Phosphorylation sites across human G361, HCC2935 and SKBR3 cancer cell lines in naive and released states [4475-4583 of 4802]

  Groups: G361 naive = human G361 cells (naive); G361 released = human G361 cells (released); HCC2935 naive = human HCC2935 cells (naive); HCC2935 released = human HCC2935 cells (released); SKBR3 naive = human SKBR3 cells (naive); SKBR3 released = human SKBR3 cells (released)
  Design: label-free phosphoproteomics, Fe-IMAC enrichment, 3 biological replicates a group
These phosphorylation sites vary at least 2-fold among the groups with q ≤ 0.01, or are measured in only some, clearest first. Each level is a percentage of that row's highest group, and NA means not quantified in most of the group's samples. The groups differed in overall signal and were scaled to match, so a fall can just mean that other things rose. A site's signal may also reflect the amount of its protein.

Symbol,Site,Accession,Protein,G361 naive,G361 released,HCC2935 naive,HCC2935 released,SKBR3 naive,SKBR3 released
AKAP12,S598,Q02952,A-kinase anchor protein 12,100,64,NA,NA,NA,NA
PRRC2B,S226,Q5JSZ5,Protein PRRC2B,100,80,NA,NA,NA,82
KRT19,S13,P08727,"Keratin, type I cytoskeletal 19",NA,NA,100,92,58,77
ITPKB,S65,P27987,Inositol-trisphosphate 3-kinase B,100,62,NA,NA,NA,NA
IMUP,S29,Q9GZP8,Immortalization up-regulated protein,NA,NA,100,80,63,89
UBR4,S620,Q5T4S7,E3 ubiquitin-protein ligase UBR4,68,63,100,62,NA,NA
PCDH7,S989,O60245,Protocadherin-7,NA,NA,72,100,NA,NA
DAPK2,S349,Q9UIK4,Death-associated protein kinase 2,NA,NA,100,87,NA,NA
PATJ,S522,Q8NI35,InaD-like protein,NA,NA,100,NA,74,73
MITF,S504,O75030,Microphthalmia-associated transcription factor,100,66,NA,NA,NA,NA
MME,S4,P08473,Neprilysin,71,100,NA,NA,NA,NA
FAM110C,S99,Q1W6H9,Protein FAM110C,NA,NA,100,NA,87,65
NEFH,S704,P12036,Neurofilament heavy polypeptide,100,91,NA,NA,NA,60
LPAR1,S341,Q92633,Lysophosphatidic acid receptor 1,NA,NA,60,100,NA,NA
MYOF,S1915,Q9NZM1,Myoferlin,NA,NA,100,72,NA,NA
PRR12,T1561 and/or S1568,Q9ULL5,Proline-rich protein 12,100,73,NA,57,65,NA
NEXN,S80,Q0ZGT2,Nexilin,NA,NA,89,100,NA,NA
NUMA1,S1757,Q14980,Nuclear mitotic apparatus protein 1,80,76,NA,75,100,95
SQSTM1,S207,Q13501,Sequestosome-1,NA,NA,61,100,69,NA
TRIM25,S97,Q14258,E3 ubiquitin/ISG15 ligase TRIM25,NA,100,NA,NA,NA,73
RPS6,S235,P62753,Small ribosomal subunit protein eS6,64,60,NA,NA,100,76
EGFR/ERBB2/ERBB4,T725,P00533,Epidermal growth factor receptor,NA,NA,NA,NA,72,100
CHD8,S2519,Q9HCK8,Chromodomain-helicase-DNA-binding protein 8,100,94,NA,NA,77,69
SOX13,S592,Q9UN79,Transcription factor SOX-13,NA,NA,NA,NA,100,69
ACAP2,S379,Q15057,"Arf-GAP with coiled-coil, ANK repeat and PH domain-containing protein 2",91,NA,79,66,NA,100
CNKSR1,S305,Q969H4,Connector enhancer of kinase suppressor of ras 1,NA,NA,65,64,100,73
RBM14/RBM4B/RBM4,S215,Q96PK6,RNA-binding protein 14,87,100,NA,NA,84,77
LLGL2,S1000,Q6P1M3,LLGL scribble cell polarity complex component 2,NA,NA,75,76,100,95
ITPKB,S269,P27987,Inositol-trisphosphate 3-kinase B,84,100,NA,NA,NA,NA
MPZL2,S208,O60487,Myelin protein zero-like protein 2,NA,NA,68,100,NA,NA
KDF1,S11,Q8NAX2,Keratinocyte differentiation factor 1,NA,NA,NA,NA,100,62
AHNAK,S3409,Q09666,Neuroblast differentiation-associated protein AHNAK,NA,NA,NA,NA,86,100
MCM4,S120,P33991,DNA replication licensing factor MCM4,NA,NA,100,82,NA,NA
NAB2,S159,Q15742,NGFI-A-binding protein 2,72,100,NA,NA,NA,NA
LMO7,S960,Q8WWI1,LIM domain only protein 7,NA,NA,100,90,NA,NA
ABCC5,S558,O15440,ATP-binding cassette sub-family C member 5,NA,NA,NA,NA,75,100
NHSL3,S215,Q9P206,NHS-like protein 3,NA,NA,NA,70,100,NA
SLC6A14,S21,Q9UN76,Sodium- and chloride-dependent neutral and basic amino acid transporter B(0+),NA,NA,73,100,NA,NA
SASH1,S507,O94885,SAM and SH3 domain-containing protein 1,94,85,NA,NA,100,72
SRRM2,S2382,Q9UQ35,Serine/arginine repetitive matrix protein 2,NA,NA,78,NA,100,69
PPP1R13L,S395,Q8WUF5,RelA-associated inhibitor,NA,NA,100,86,86,73
LZTS1,S233,Q9Y250,Leucine zipper putative tumor suppressor 1,100,74,NA,NA,NA,NA
SP100,S362,P23497,Nuclear autoantigen Sp-100,69,81,58,100,NA,NA
SYTL2,S511,Q9HCH5,Synaptotagmin-like protein 2,NA,NA,90,100,NA,NA
PHLDB2,S73,Q86SQ0,Pleckstrin homology-like domain family B member 2,82,71,87,100,NA,NA
AKAP12,S371,Q02952,A-kinase anchor protein 12,100,86,NA,NA,NA,NA
MCM3AP,S527,O60318,Germinal-center associated nuclear protein,NA,NA,69,NA,100,NA
EPRS1,S882,P07814,Bifunctional glutamate/proline--tRNA ligase,NA,NA,NA,NA,78,100
DPYSL3,S522,Q14195,Dihydropyrimidinase-related protein 3,80,75,98,100,NA,NA
LSR,S646,Q86X29,Lipolysis-stimulated lipoprotein receptor,NA,NA,70,69,92,100
NUP88,S35,Q99567,Nuclear pore complex protein Nup88,NA,NA,100,NA,70,NA
PPP1R12C,S509,Q9BZL4,Protein phosphatase 1 regulatory subunit 12C,NA,NA,NA,NA,100,82
ACAP2,S378,Q15057,"Arf-GAP with coiled-coil, ANK repeat and PH domain-containing protein 2",NA,100,NA,NA,75,NA
PRUNE2,S699,Q8WUY3,Protein prune homolog 2,100,90,NA,NA,NA,NA
ARID1A,S1755,O14497,AT-rich interactive domain-containing protein 1A,NA,73,100,NA,97,89
DCLK1,S332,O15075,Serine/threonine-protein kinase DCLK1,88,100,NA,NA,NA,NA
LAD1,S177,O00515,Ladinin-1,NA,NA,100,79,71,76
RAB11FIP1,S339,Q6WKZ4,Rab11 family-interacting protein 1,NA,NA,100,65,65,75
LSR,S643,Q86X29,Lipolysis-stimulated lipoprotein receptor,NA,NA,70,69,74,100
CEP170B,S1114,Q9Y4F5,Centrosomal protein of 170 kDa protein B,NA,NA,NA,NA,84,100
TSC1,S505,Q92574,Hamartin,100,83,NA,NA,NA,NA
MISP,T377,Q8IVT2,Mitotic interactor and substrate of PLK1,NA,NA,80,77,NA,100
STARD13,S133,Q9Y3M8,StAR-related lipid transfer protein 13,NA,NA,NA,66,71,100
ITGB4,S1483,P16144,Integrin beta-4,NA,NA,72,100,NA,NA
RAB11FIP1,S345,Q6WKZ4,Rab11 family-interacting protein 1,NA,NA,100,74,68,100
BOD1L1,S3029,Q8NFC6,Biorientation of chromosomes in cell division protein 1-like 1,NA,NA,78,100,79,71
ITGB4,S1454,P16144,Integrin beta-4,NA,NA,92,100,NA,NA
EIF4G1,S64,Q04637,Eukaryotic translation initiation factor 4 gamma 1,100,NA,65,84,NA,NA
KRT19,S14,P08727,"Keratin, type I cytoskeletal 19",NA,NA,64,74,89,100
SORBS1,S465,Q9BX66,Sorbin and SH3 domain-containing protein 1,100,76,NA,NA,NA,NA
TMF1,S344,P82094,TATA element modulatory factor,NA,NA,NA,NA,80,100
TOX4,S178,O94842,TOX high mobility group box family member 4,NA,69,71,67,100,88
C11orf52,S62,Q96A22,Uncharacterized protein C11orf52,NA,NA,NA,NA,100,68
CNKSR1,S314,Q969H4,Connector enhancer of kinase suppressor of ras 1,NA,NA,77,73,100,81
MDC1,T331,Q14676,Mediator of DNA damage checkpoint protein 1,100,NA,72,NA,69,75
KRT19,S10,P08727,"Keratin, type I cytoskeletal 19",NA,NA,69,97,100,92
EPB41L1,S461,Q9H4G0,Band 4.1-like protein 1,NA,NA,82,100,86,75
KRT18,S100,P05783,"Keratin, type I cytoskeletal 18",NA,NA,100,81,91,81
SVIL,S968,O95425,Supervillin,NA,NA,100,70,NA,NA
PIKFYVE,S307,Q9Y2I7,1-phosphatidylinositol 3-phosphate 5-kinase,100,85,NA,NA,NA,NA
PLEKHA4,S194,Q9H4M7,Pleckstrin homology domain-containing family A member 4,100,94,NA,NA,NA,NA
TACC2,S1635,O95359,Transforming acidic coiled-coil-containing protein 2,NA,NA,NA,NA,100,80
PRKD3,S41,O94806,Serine/threonine-protein kinase D3,100,93,NA,NA,NA,NA
RRN3P2/RRN3,S44,A6NIE6,Putative RRN3-like protein RRN3P2,NA,NA,89,NA,NA,100
CARMIL1,S1291,Q5VZK9,F-actin-uncapping protein LRRC16A,NA,NA,73,73,100,70
REPS2,S254,Q8NFH8,RalBP1-associated Eps domain-containing protein 2,NA,NA,75,100,NA,NA
CCDC88A,S237,Q3V6T2,Girdin,100,70,NA,NA,NA,NA
SHTN1,S249,A0MZ66,Shootin-1,NA,NA,NA,NA,87,100
KRT8,S475,P05787,"Keratin, type II cytoskeletal 8",NA,NA,75,81,100,82
PLEKHA4,S575,Q9H4M7,Pleckstrin homology domain-containing family A member 4,100,79,NA,NA,NA,NA
BAIAP2,T360,Q9UQB8,BAR/IMD domain-containing adapter protein 2,69,69,NA,NA,100,83
CDK11A,T583,Q9UQ88,Cyclin-dependent kinase 11A,100,NA,74,NA,NA,NA
UVRAG,T518,Q9P2Y5,UV radiation resistance-associated gene protein,NA,NA,100,71,NA,72
ANKRD17,S2401,O75179,Ankyrin repeat domain-containing protein 17,100,87,NA,NA,NA,NA
C11orf96,S112,Q7Z7L8,Uncharacterized protein C11orf96,100,77,NA,NA,NA,NA
DLG5,S1254,Q8TDM6,Disks large homolog 5,NA,NA,79,99,93,100
ENAH,S506,Q8N8S7,Protein enabled homolog,NA,NA,NA,73,82,100
SH2D3A,S147,Q9BRG2,SH2 domain-containing protein 3A,NA,NA,81,100,NA,NA
SH2D3A,S201,Q9BRG2,SH2 domain-containing protein 3A,NA,NA,100,89,73,79
EPPK1,S2508,P58107,Epiplakin,NA,NA,NA,NA,100,82
WDR59,S822,Q6PJI9,GATOR2 complex protein WDR59,100,88,NA,73,91,NA
CCDC6,S417,Q16204,Coiled-coil domain-containing protein 6,NA,NA,86,100,71,71
ZDHHC5,S529,Q9C0B5,Palmitoyltransferase ZDHHC5,91,71,NA,100,NA,90
PRUNE2,S1842,Q8WUY3,Protein prune homolog 2,100,94,NA,NA,NA,NA
NAV1,S1265,Q8NEY1,Neuron navigator 1,NA,NA,NA,NA,100,92
N4BP1,S300,O75113,NEDD4-binding protein 1,NA,NA,95,NA,77,100
MYBBP1A,S11,Q9BQG0,Myb-binding protein 1A,76,100,NA,NA,NA,NA
GPRC5B,S354,Q9NZH0,G-protein coupled receptor family C group 5 member B,86,100,NA,NA,NA,NA
SCEL,S196,O95171,Sciellin,NA,NA,100,76,NA,NA